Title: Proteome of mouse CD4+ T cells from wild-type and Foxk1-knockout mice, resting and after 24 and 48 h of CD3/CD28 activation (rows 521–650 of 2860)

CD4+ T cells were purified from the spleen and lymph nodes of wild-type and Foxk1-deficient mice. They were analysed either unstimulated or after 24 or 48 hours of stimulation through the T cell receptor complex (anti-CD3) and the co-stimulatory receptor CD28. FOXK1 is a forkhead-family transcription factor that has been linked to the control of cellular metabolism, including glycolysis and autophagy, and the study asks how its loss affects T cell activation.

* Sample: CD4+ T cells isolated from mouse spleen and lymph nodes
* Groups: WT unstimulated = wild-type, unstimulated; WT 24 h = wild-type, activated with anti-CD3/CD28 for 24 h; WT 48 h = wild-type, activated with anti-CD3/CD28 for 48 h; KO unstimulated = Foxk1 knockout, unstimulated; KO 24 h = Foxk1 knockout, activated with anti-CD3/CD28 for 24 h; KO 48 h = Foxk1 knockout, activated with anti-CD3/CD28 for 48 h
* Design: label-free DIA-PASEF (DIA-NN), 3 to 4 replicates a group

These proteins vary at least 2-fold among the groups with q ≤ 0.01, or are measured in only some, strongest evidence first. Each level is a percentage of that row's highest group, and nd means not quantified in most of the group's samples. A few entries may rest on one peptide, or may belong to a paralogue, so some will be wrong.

Pomp (Proteasome maturation protein) [Q9CQT5]: WT unstimulated = 9, WT 24 h = 80, WT 48 h = 76, KO unstimulated = 21, KO 24 h = 82, KO 48 h = 100; H1-4 (Histone H1.4) [P43274]: WT unstimulated = 81, WT 24 h = 30, WT 48 h = 30, KO unstimulated = 100, KO 24 h = 35, KO 48 h = 28; Chil3 (Chitinase-like protein 3) [O35744]: WT unstimulated = 58, WT 24 h = 18, WT 48 h = 24, KO unstimulated = 100, KO 24 h = 25, KO 48 h = 23; Smyd5 (Protein-lysine N-trimethyltransferase SMYD5) [Q3TYX3]: WT unstimulated = 37, WT 24 h = 62, WT 48 h = 100, KO unstimulated = 20, KO 24 h = 45, KO 48 h = 95; Fdps (Farnesyl pyrophosphate synthase) [Q920E5]: WT unstimulated = 22, WT 24 h = 44, WT 48 h = 100, KO unstimulated = 20, KO 24 h = 47, KO 48 h = 82; Pabpc1 (Polyadenylate-binding protein 1) [P29341]: WT unstimulated = 38, WT 24 h = 99, WT 48 h = 99, KO unstimulated = 34, KO 24 h = 90, KO 48 h = 100; Znrd2 (Protein ZNRD2) [P56873]: WT unstimulated = 22, WT 24 h = 67, WT 48 h = 98, KO unstimulated = 19, KO 24 h = 65, KO 48 h = 100; Anxa11 (Annexin A11) [P97384]: WT unstimulated = 100, WT 24 h = 60, WT 48 h = 34, KO unstimulated = 97, KO 24 h = 65, KO 48 h = 41; Scd2 (Stearoyl-CoA desaturase 2) [P13011]: WT unstimulated = 16, WT 24 h = 15, WT 48 h = 100, KO unstimulated = 15, KO 24 h = nd, KO 48 h = 44; Gins3 (DNA replication complex GINS protein PSF3) [Q9CY94]: WT unstimulated = 32, WT 24 h = 64, WT 48 h = 100, KO unstimulated = 32, KO 24 h = 54, KO 48 h = 93; Glul (Glutamine synthetase) [P15105]: WT unstimulated = 100, WT 24 h = 43, WT 48 h = 29, KO unstimulated = 84, KO 24 h = 48, KO 48 h = 33; Sfr1 (Swi5-dependent recombination DNA repair protein 1 homolog) [Q8BP27]: WT unstimulated = 39, WT 24 h = 79, WT 48 h = 87, KO unstimulated = 32, KO 24 h = 91, KO 48 h = 100; Il2 (Interleukin-2) [P04351]: WT unstimulated = nd, WT 24 h = 58, WT 48 h = 100, KO unstimulated = nd, KO 24 h = 14, KO 48 h = 37; Thada (tRNA (32-2'-O)-methyltransferase regulator THADA) [A8C756]: WT unstimulated = 31, WT 24 h = 87, WT 48 h = 97, KO unstimulated = 38, KO 24 h = 79, KO 48 h = 100; Acsl4 (Long-chain-fatty-acid--CoA ligase 4) [Q9QUJ7]: WT unstimulated = 29, WT 24 h = 60, WT 48 h = 100, KO unstimulated = 32, KO 24 h = 43, KO 48 h = 82; Pik3r1 (Phosphatidylinositol 3-kinase regulatory subunit alpha) [P26450]: WT unstimulated = 100, WT 24 h = 60, WT 48 h = 37, KO unstimulated = 89, KO 24 h = 58, KO 48 h = 36; Ube2c (Ubiquitin-conjugating enzyme E2 C) [Q9D1C1]: WT unstimulated = nd, WT 24 h = 39, WT 48 h = 100, KO unstimulated = 19, KO 24 h = nd, KO 48 h = 98; Rflnb (Refilin-B) [Q5SVD0]: WT unstimulated = 100, WT 24 h = 12, WT 48 h = 10, KO unstimulated = 71, KO 24 h = 12, KO 48 h = 11; Coch (Cochlin) [Q62507]: WT unstimulated = 47, WT 24 h = 10, WT 48 h = nd, KO unstimulated = 100, KO 24 h = 15, KO 48 h = 6; Gigyf2 (GRB10-interacting GYF protein 2) [Q6Y7W8]: WT unstimulated = 34, WT 24 h = 68, WT 48 h = 100, KO unstimulated = 33, KO 24 h = 64, KO 48 h = 85; Ktn1 (Kinectin) [Q61595]: WT unstimulated = 30, WT 24 h = 58, WT 48 h = 100, KO unstimulated = 30, KO 24 h = 53, KO 48 h = 82; Kat6a (Histone acetyltransferase KAT6A) [Q8BZ21]: WT unstimulated = 100, WT 24 h = 47, WT 48 h = 35, KO unstimulated = 97, KO 24 h = 49, KO 48 h = 39; Napsa (Napsin-A) [O09043]: WT unstimulated = 66, WT 24 h = 17, WT 48 h = nd, KO unstimulated = 100, KO 24 h = 38, KO 48 h = 15; Gmps (GMP synthase [glutamine-hydrolyzing]) [Q3THK7]: WT unstimulated = 42, WT 24 h = 77, WT 48 h = 100, KO unstimulated = 35, KO 24 h = 73, KO 48 h = 100.
Tfdp1 (Transcription factor Dp-1) [Q08639]: WT unstimulated = 31, WT 24 h = 97, WT 48 h = 100, KO unstimulated = 30, KO 24 h = 92, KO 48 h = 92; Itgb7 (Integrin beta-7) [P26011]: WT unstimulated = 100, WT 24 h = 44, WT 48 h = 31, KO unstimulated = 94, KO 24 h = 48, KO 48 h = 39; Ppp3ca (Protein phosphatase 3 catalytic subunit alpha) [P63328]: WT unstimulated = 100, WT 24 h = 38, WT 48 h = 26, KO unstimulated = 87, KO 24 h = 41, KO 48 h = 26; Coro1a (Coronin-1A) [O89053]: WT unstimulated = 100, WT 24 h = 62, WT 48 h = 36, KO unstimulated = 86, KO 24 h = 59, KO 48 h = 39; Lrrc7 (Leucine-rich repeat-containing protein 7) [Q80TE7]: WT unstimulated = 100, WT 24 h = 77, WT 48 h = 16, KO unstimulated = 89, KO 24 h = 76, KO 48 h = 42; Myh4 (Myosin-4) [Q5SX39]: WT unstimulated = 18, WT 24 h = 8, WT 48 h = 2, KO unstimulated = 100, KO 24 h = 48, KO 48 h = 20; Hsph1 (Heat shock protein 105 kDa) [Q61699]: WT unstimulated = 41, WT 24 h = 88, WT 48 h = 100, KO unstimulated = 36, KO 24 h = 72, KO 48 h = 91; Gnl3 (Guanine nucleotide-binding protein-like 3) [Q8CI11]: WT unstimulated = 41, WT 24 h = 77, WT 48 h = 100, KO unstimulated = 36, KO 24 h = 67, KO 48 h = 87; Pitpnm1 (Membrane-associated phosphatidylinositol transfer protein 1) [O35954]: WT unstimulated = 100, WT 24 h = 54, WT 48 h = 32, KO unstimulated = 90, KO 24 h = 58, KO 48 h = 35; Dnah17 (Dynein axonemal heavy chain 17) [Q69Z23]: WT unstimulated = 58, WT 24 h = 15, WT 48 h = 11, KO unstimulated = 100, KO 24 h = 6, KO 48 h = 11; Noc4l (Nucleolar complex protein 4 homolog) [Q8BHY2]: WT unstimulated = 32, WT 24 h = 70, WT 48 h = 93, KO unstimulated = 35, KO 24 h = 68, KO 48 h = 100; Flot2 (Flotillin-2) [Q60634]: WT unstimulated = 90, WT 24 h = 47, WT 48 h = 29, KO unstimulated = 100, KO 24 h = 59, KO 48 h = 35; Serbp1 (SERPINE1 mRNA-binding protein 1) [Q9CY58]: WT unstimulated = 39, WT 24 h = 90, WT 48 h = 100, KO unstimulated = 34, KO 24 h = 79, KO 48 h = 94; Acbd6 (Acyl-CoA-binding domain-containing protein 6) [Q9D061]: WT unstimulated = 22, WT 24 h = 75, WT 48 h = 100, KO unstimulated = 25, KO 24 h = 61, KO 48 h = 84; Pdcd11 (Protein RRP5 homolog) [Q6NS46]: WT unstimulated = 42, WT 24 h = 80, WT 48 h = 100, KO unstimulated = 38, KO 24 h = 70, KO 48 h = 100; Ddx20 (Probable ATP-dependent RNA helicase DDX20) [Q9JJY4]: WT unstimulated = 30, WT 24 h = 62, WT 48 h = 100, KO unstimulated = 39, KO 24 h = 53, KO 48 h = 79; Hdlbp (Vigilin) [Q8VDJ3]: WT unstimulated = 41, WT 24 h = 93, WT 48 h = 100, KO unstimulated = 38, KO 24 h = 78, KO 48 h = 94; Fkbp4 (Peptidyl-prolyl cis-trans isomerase FKBP4) [P30416]: WT unstimulated = 44, WT 24 h = 82, WT 48 h = 100, KO unstimulated = 38, KO 24 h = 71, KO 48 h = 95; Eif4g1 (Eukaryotic translation initiation factor 4 gamma 1) [Q6NZJ6]: WT unstimulated = 34, WT 24 h = 80, WT 48 h = 100, KO unstimulated = 35, KO 24 h = 71, KO 48 h = 97; Tti1 (TELO2-interacting protein 1 homolog) [Q91V83]: WT unstimulated = 29, WT 24 h = 78, WT 48 h = 93, KO unstimulated = 27, KO 24 h = 76, KO 48 h = 100; Mrps16 (Small ribosomal subunit protein bS16m) [Q9CPX7]: WT unstimulated = 34, WT 24 h = 64, WT 48 h = 100, KO unstimulated = 32, KO 24 h = 55, KO 48 h = 92; Tmem71 (Transmembrane protein 71) [Q149F5]: WT unstimulated = 97, WT 24 h = 17, WT 48 h = nd, KO unstimulated = 100, KO 24 h = 18, KO 48 h = nd; Ivd (Isovaleryl-CoA dehydrogenase, mitochondrial) [Q9JHI5]: WT unstimulated = 97, WT 24 h = 47, WT 48 h = 29, KO unstimulated = 100, KO 24 h = 53, KO 48 h = 32; Card11 (Caspase recruitment domain-containing protein 11) [Q8CIS0]: WT unstimulated = 100, WT 24 h = 54, WT 48 h = 36, KO unstimulated = 93, KO 24 h = 64, KO 48 h = 39.
Mapk3 (Mitogen-activated protein kinase 3) [Q63844]: WT unstimulated = 90, WT 24 h = 49, WT 48 h = 28, KO unstimulated = 100, KO 24 h = 54, KO 48 h = 38; Ggh (Gamma-glutamyl hydrolase) [Q9Z0L8]: WT unstimulated = 82, WT 24 h = 45, WT 48 h = 27, KO unstimulated = 100, KO 24 h = 70, KO 48 h = 31; Rps6ka5 (Ribosomal protein S6 kinase alpha-5) [Q8C050]: WT unstimulated = 100, WT 24 h = 48, WT 48 h = 25, KO unstimulated = 100, KO 24 h = 55, KO 48 h = 33; H4c1 (Histone H4) [P62806]: WT unstimulated = 97, WT 24 h = 46, WT 48 h = 26, KO unstimulated = 100, KO 24 h = 55, KO 48 h = 32; Eef1e1 (Eukaryotic translation elongation factor 1 epsilon-1) [Q9D1M4]: WT unstimulated = 33, WT 24 h = 79, WT 48 h = 99, KO unstimulated = 35, KO 24 h = 74, KO 48 h = 100; Cblb (E3 ubiquitin-protein ligase CBL-B) [Q3TTA7]: WT unstimulated = 34, WT 24 h = 93, WT 48 h = 73, KO unstimulated = 33, KO 24 h = 100, KO 48 h = 90; Rpl15 (Large ribosomal subunit protein eL15) [Q9CZM2]: WT unstimulated = 36, WT 24 h = 74, WT 48 h = 100, KO unstimulated = 30, KO 24 h = 60, KO 48 h = 83; Col4a2 (Collagen alpha-2(IV) chain) [P08122]: WT unstimulated = 79, WT 24 h = 23, WT 48 h = 9, KO unstimulated = 100, KO 24 h = 27, KO 48 h = 13; Serpina1b (Alpha-1-antitrypsin 1-2) [P22599]: WT unstimulated = 79, WT 24 h = 30, WT 48 h = nd, KO unstimulated = 100, KO 24 h = 36, KO 48 h = 20; Pgap1 (GPI inositol-deacylase) [Q3UUQ7]: WT unstimulated = 39, WT 24 h = 25, WT 48 h = 17, KO unstimulated = 100, KO 24 h = 25, KO 48 h = 21; Polr1a (DNA-directed RNA polymerase I subunit RPA1) [O35134]: WT unstimulated = 37, WT 24 h = 72, WT 48 h = 100, KO unstimulated = 34, KO 24 h = 63, KO 48 h = 87; Vkorc1 (Vitamin K epoxide reductase complex subunit 1) [Q9CRC0]: WT unstimulated = 100, WT 24 h = 20, WT 48 h = 19, KO unstimulated = 93, KO 24 h = 12, KO 48 h = 27; Cenpa (Histone H3-like centromeric protein A) [O35216]: WT unstimulated = 94, WT 24 h = 35, WT 48 h = 16, KO unstimulated = 100, KO 24 h = 41, KO 48 h = 33; Rgs19 (Regulator of G-protein signaling 19) [Q9CX84]: WT unstimulated = 73, WT 24 h = 46, WT 48 h = 16, KO unstimulated = 100, KO 24 h = 36, KO 48 h = 17; Gdpd2 (Glycerophosphoinositol inositolphosphodiesterase GDPD2) [Q9ESM6]: WT unstimulated = 62, WT 24 h = 20, WT 48 h = 11, KO unstimulated = 100, KO 24 h = 33, KO 48 h = 11; Fcrla (Fc receptor-like A) [Q920A9]: WT unstimulated = 46, WT 24 h = 15, WT 48 h = nd, KO unstimulated = 100, KO 24 h = 29, KO 48 h = 9; Eif3m (Eukaryotic translation initiation factor 3 subunit M) [Q99JX4]: WT unstimulated = 22, WT 24 h = 69, WT 48 h = 95, KO unstimulated = 33, KO 24 h = 64, KO 48 h = 100; Polr1b (DNA-directed RNA polymerase I subunit RPA2) [P70700]: WT unstimulated = 35, WT 24 h = 91, WT 48 h = 96, KO unstimulated = 36, KO 24 h = 78, KO 48 h = 100; Eif2s2 (Eukaryotic translation initiation factor 2 subunit 2) [Q99L45]: WT unstimulated = 46, WT 24 h = 74, WT 48 h = 100, KO unstimulated = 36, KO 24 h = 66, KO 48 h = 93; Med11 (Mediator of RNA polymerase II transcription subunit 11) [Q9D8C6]: WT unstimulated = 15, WT 24 h = 36, WT 48 h = 100, KO unstimulated = 22, KO 24 h = 72, KO 48 h = 96; Ear1 (Eosinophil cationic protein 1) [P97426]: WT unstimulated = 47, WT 24 h = 11, WT 48 h = nd, KO unstimulated = 100, KO 24 h = 11, KO 48 h = nd; Pla2g15 (Lysosomal phospholipase A and acyltransferase) [Q8VEB4]: WT unstimulated = 71, WT 24 h = 35, WT 48 h = 24, KO unstimulated = 100, KO 24 h = 45, KO 48 h = 24; Gars1 (Glycine--tRNA ligase) [Q9CZD3]: WT unstimulated = 40, WT 24 h = 76, WT 48 h = 100, KO unstimulated = 36, KO 24 h = 62, KO 48 h = 86; Serpind1 (Heparin cofactor 2) [P49182]: WT unstimulated = 19, WT 24 h = 53, WT 48 h = 22, KO unstimulated = 19, KO 24 h = 100, KO 48 h = 30.
Gemin5 (Gem-associated protein 5) [Q8BX17]: WT unstimulated = 37, WT 24 h = 72, WT 48 h = 100, KO unstimulated = 39, KO 24 h = 61, KO 48 h = 95; Cep55 (Centrosomal protein of 55 kDa) [Q8BT07]: WT unstimulated = 26, WT 24 h = 50, WT 48 h = 100, KO unstimulated = 28, KO 24 h = 38, KO 48 h = 84; Lsp1 (Lymphocyte-specific protein 1) [P19973]: WT unstimulated = 100, WT 24 h = 57, WT 48 h = 32, KO unstimulated = 89, KO 24 h = 69, KO 48 h = 42; Paics (Bifunctional phosphoribosylaminoimidazole carboxylase/phosphoribosylaminoimidazole succinocarboxamide synthetase) [Q9DCL9]: WT unstimulated = 35, WT 24 h = 80, WT 48 h = 88, KO unstimulated = 33, KO 24 h = 74, KO 48 h = 100; Myo1e (Unconventional myosin-Ie) [E9Q634]: WT unstimulated = 71, WT 24 h = 35, WT 48 h = 28, KO unstimulated = 100, KO 24 h = 49, KO 48 h = 35; Cdc45 (Cell division control protein 45 homolog) [Q9Z1X9]: WT unstimulated = 12, WT 24 h = 81, WT 48 h = 100, KO unstimulated = 10, KO 24 h = 61, KO 48 h = 100; Iap (IgE-binding protein) [P03975]: WT unstimulated = 31, WT 24 h = 100, WT 48 h = 87, KO unstimulated = 31, KO 24 h = 87, KO 48 h = 75; Ago1 (Protein argonaute-1) [Q8CJG1]: WT unstimulated = 100, WT 24 h = 62, WT 48 h = 32, KO unstimulated = 87, KO 24 h = 72, KO 48 h = 37; Sirt7 (NAD-dependent protein deacetylase sirtuin-7) [Q8BKJ9]: WT unstimulated = 94, WT 24 h = 45, WT 48 h = 33, KO unstimulated = 100, KO 24 h = 43, KO 48 h = 28; Prrc2b (Protein PRRC2B) [Q7TPM1]: WT unstimulated = 37, WT 24 h = 62, WT 48 h = 100, KO unstimulated = 32, KO 24 h = 54, KO 48 h = 100; Dennd1c (DENN domain-containing protein 1C) [Q8CFK6]: WT unstimulated = 100, WT 24 h = 46, WT 48 h = 30, KO unstimulated = 88, KO 24 h = 51, KO 48 h = 38; Pola2 (DNA polymerase alpha subunit B) [P33611]: WT unstimulated = 38, WT 24 h = 74, WT 48 h = 95, KO unstimulated = 31, KO 24 h = 62, KO 48 h = 100; Sccpdh (Saccharopine dehydrogenase-like oxidoreductase) [Q8R127]: WT unstimulated = 74, WT 24 h = 33, WT 48 h = 23, KO unstimulated = 100, KO 24 h = 52, KO 48 h = 28; Sit1 (Signaling threshold-regulating transmembrane adapter 1) [Q8C503]: WT unstimulated = 100, WT 24 h = 52, WT 48 h = 26, KO unstimulated = 84, KO 24 h = 53, KO 48 h = 29; Apoh (Beta-2-glycoprotein 1) [Q01339]: WT unstimulated = nd, WT 24 h = 69, WT 48 h = 19, KO unstimulated = 13, KO 24 h = 100, KO 48 h = 23; Pus7 (Pseudouridylate synthase 7 homolog) [Q91VU7]: WT unstimulated = 45, WT 24 h = 100, WT 48 h = 97, KO unstimulated = 34, KO 24 h = 89, KO 48 h = 86; Naxe (NAD(P)H-hydrate epimerase) [Q8K4Z3]: WT unstimulated = 82, WT 24 h = 50, WT 48 h = 25, KO unstimulated = 100, KO 24 h = 60, KO 48 h = 27; Rangrf (Ran guanine nucleotide release factor) [Q9JIB0]: WT unstimulated = 28, WT 24 h = 88, WT 48 h = 100, KO unstimulated = 20, KO 24 h = 64, KO 48 h = 76; Pros1 (Vitamin K-dependent protein S) [Q08761]: WT unstimulated = 26, WT 24 h = 78, WT 48 h = 82, KO unstimulated = 29, KO 24 h = 67, KO 48 h = 100; Krt18 (Keratin, type I cytoskeletal 18) [P05784]: WT unstimulated = 88, WT 24 h = 30, WT 48 h = 11, KO unstimulated = 100, KO 24 h = 46, KO 48 h = 20; Tmem35a (Novel acetylcholine receptor chaperone) [Q9D328]: WT unstimulated = 46, WT 24 h = 23, WT 48 h = 12, KO unstimulated = 100, KO 24 h = 28, KO 48 h = 15; Grap (GRB2-related adapter protein) [Q9CX99]: WT unstimulated = 39, WT 24 h = 100, WT 48 h = 80, KO unstimulated = 35, KO 24 h = 100, KO 48 h = 91; Dapl1 (Death-associated protein-like 1) [Q9D757]: WT unstimulated = 100, WT 24 h = 18, WT 48 h = 22, KO unstimulated = 85, KO 24 h = 32, KO 48 h = 29; Ece1 (Endothelin-converting enzyme 1) [Q4PZA2]: WT unstimulated = 30, WT 24 h = 80, WT 48 h = 100, KO unstimulated = 28, KO 24 h = 71, KO 48 h = 98.
Nifk (MKI67 FHA domain-interacting nucleolar phosphoprotein) [Q91VE6]: WT unstimulated = 40, WT 24 h = 94, WT 48 h = 100, KO unstimulated = 36, KO 24 h = 78, KO 48 h = 91; Actn2 (Alpha-actinin-2) [Q9JI91]: WT unstimulated = 27, WT 24 h = 7, WT 48 h = 3, KO unstimulated = 100, KO 24 h = 19, KO 48 h = 10; Atg4b (Cysteine protease) [A0A0R4J065]: WT unstimulated = 25, WT 24 h = 50, WT 48 h = 94, KO unstimulated = 20, KO 24 h = 34, KO 48 h = 100; Ddah2 (Putative hydrolase DDAH2) [Q99LD8]: WT unstimulated = 100, WT 24 h = 36, WT 48 h = 20, KO unstimulated = 91, KO 24 h = 53, KO 48 h = 23; Atxn10 (Ataxin-10) [P28658]: WT unstimulated = 36, WT 24 h = 98, WT 48 h = 100, KO unstimulated = 33, KO 24 h = 78, KO 48 h = 93; Txnrd1 (Thioredoxin reductase 1, cytoplasmic) [Q9JMH6]: WT unstimulated = 45, WT 24 h = 74, WT 48 h = 96, KO unstimulated = 35, KO 24 h = 61, KO 48 h = 100; Ddx27 (Probable ATP-dependent RNA helicase DDX27) [Q921N6]: WT unstimulated = 39, WT 24 h = 92, WT 48 h = 96, KO unstimulated = 36, KO 24 h = 75, KO 48 h = 100; Cpt1a (Carnitine O-palmitoyltransferase 1, liver isoform) [P97742]: WT unstimulated = 83, WT 24 h = 51, WT 48 h = 27, KO unstimulated = 100, KO 24 h = 59, KO 48 h = 38; Lsg1 (Large subunit GTPase 1 homolog) [Q3UM18]: WT unstimulated = 35, WT 24 h = 75, WT 48 h = 100, KO unstimulated = 41, KO 24 h = 76, KO 48 h = 83; Cacybp (Calcyclin-binding protein) [Q9CXW3]: WT unstimulated = 34, WT 24 h = 68, WT 48 h = 100, KO unstimulated = 26, KO 24 h = 50, KO 48 h = 84; Rrp1b (Ribosomal RNA processing protein 1 homolog B) [Q91YK2]: WT unstimulated = 39, WT 24 h = 86, WT 48 h = 100, KO unstimulated = 36, KO 24 h = 68, KO 48 h = 86; Rps6ka4 (Ribosomal protein S6 kinase alpha-4) [Q9Z2B9]: WT unstimulated = 100, WT 24 h = 58, WT 48 h = 35, KO unstimulated = 99, KO 24 h = 59, KO 48 h = 37; Eif3a (Eukaryotic translation initiation factor 3 subunit A) [P23116]: WT unstimulated = 41, WT 24 h = 76, WT 48 h = 100, KO unstimulated = 37, KO 24 h = 63, KO 48 h = 90; Prxl2b (Prostamide/prostaglandin F synthase) [Q9DB60]: WT unstimulated = 47, WT 24 h = 33, WT 48 h = 23, KO unstimulated = 100, KO 24 h = 50, KO 48 h = 28; Gemin4 (Gem (Nuclear organelle) associated protein 4) [Q6P6L6]: WT unstimulated = 35, WT 24 h = 74, WT 48 h = 100, KO unstimulated = 33, KO 24 h = 65, KO 48 h = 91; Tgm2 (Protein-glutamine gamma-glutamyltransferase 2) [P21981]: WT unstimulated = 65, WT 24 h = 20, WT 48 h = 20, KO unstimulated = 100, KO 24 h = 30, KO 48 h = 20; Gm2a (Ganglioside GM2 activator) [Q60648]: WT unstimulated = 83, WT 24 h = 54, WT 48 h = 22, KO unstimulated = 100, KO 24 h = 64, KO 48 h = 32; Rps29 (Small ribosomal subunit protein uS14) [P62274]: WT unstimulated = 27, WT 24 h = 86, WT 48 h = 98, KO unstimulated = 24, KO 24 h = 73, KO 48 h = 100; Fbn1 (Fibrillin-1) [Q61554]: WT unstimulated = 100, WT 24 h = 32, WT 48 h = 13, KO unstimulated = 95, KO 24 h = 31, KO 48 h = 18; Cnbp (Cellular nucleic acid-binding protein) [A0A0N4SVS6]: WT unstimulated = 39, WT 24 h = 76, WT 48 h = 100, KO unstimulated = 25, KO 24 h = 49, KO 48 h = 93; Arhgap27 (Rho GTPase-activating protein 27) [A2AB59]: WT unstimulated = 100, WT 24 h = 53, WT 48 h = 34, KO unstimulated = 80, KO 24 h = 57, KO 48 h = 35; Rfc2 (Replication factor C subunit 2) [Q9WUK4]: WT unstimulated = 38, WT 24 h = 57, WT 48 h = 96, KO unstimulated = 33, KO 24 h = 46, KO 48 h = 100; Limd2 (LIM domain-containing protein 2) [Q8BGB5]: WT unstimulated = 100, WT 24 h = 61, WT 48 h = 32, KO unstimulated = 100, KO 24 h = 56, KO 48 h = 37; Psmg3 (Proteasome assembly chaperone 3) [Q9CZH3]: WT unstimulated = 23, WT 24 h = 100, WT 48 h = 96, KO unstimulated = 31, KO 24 h = 99, KO 48 h = 92.
Nherf1 (Na(+)/H(+) exchange regulatory cofactor NHE-RF1) [P70441]: WT unstimulated = 100, WT 24 h = 60, WT 48 h = 38, KO unstimulated = 95, KO 24 h = 65, KO 48 h = 43; Vwa1 (von Willebrand factor A domain-containing protein 1) [Q8R2Z5]: WT unstimulated = 55, WT 24 h = 22, WT 48 h = 9, KO unstimulated = 100, KO 24 h = 31, KO 48 h = 17; Pacs1 (Phosphofurin acidic cluster sorting protein 1) [Q8K212]: WT unstimulated = 100, WT 24 h = 62, WT 48 h = 40, KO unstimulated = 93, KO 24 h = 64, KO 48 h = 39; Wdr12 (Ribosome biogenesis protein WDR12) [Q9JJA4]: WT unstimulated = 43, WT 24 h = 79, WT 48 h = 100, KO unstimulated = 34, KO 24 h = 68, KO 48 h = 96; Tbl3 (Transducin beta-like protein 3) [Q8C4J7]: WT unstimulated = 40, WT 24 h = 81, WT 48 h = 100, KO unstimulated = 38, KO 24 h = 71, KO 48 h = 96; Odf2l (Protein BCAP) [Q9D478]: WT unstimulated = 22, WT 24 h = 63, WT 48 h = 100, KO unstimulated = nd, KO 24 h = 78, KO 48 h = 56; Asph (Aspartyl/asparaginyl beta-hydroxylase) [Q8BSY0]: WT unstimulated = 61, WT 24 h = 28, WT 48 h = 19, KO unstimulated = 100, KO 24 h = 52, KO 48 h = 24; Tcf25 (Ribosome quality control complex subunit TCF25) [Q8R3L2]: WT unstimulated = 39, WT 24 h = 100, WT 48 h = 99, KO unstimulated = 35, KO 24 h = 95, KO 48 h = 100; Mgst1 (Microsomal glutathione S-transferase 1) [Q91VS7]: WT unstimulated = 79, WT 24 h = 21, WT 48 h = 15, KO unstimulated = 100, KO 24 h = 31, KO 48 h = 13; Atp1b1 (Sodium/potassium-transporting ATPase subunit beta-1) [P14094]: WT unstimulated = 86, WT 24 h = 61, WT 48 h = 26, KO unstimulated = 100, KO 24 h = 63, KO 48 h = 31.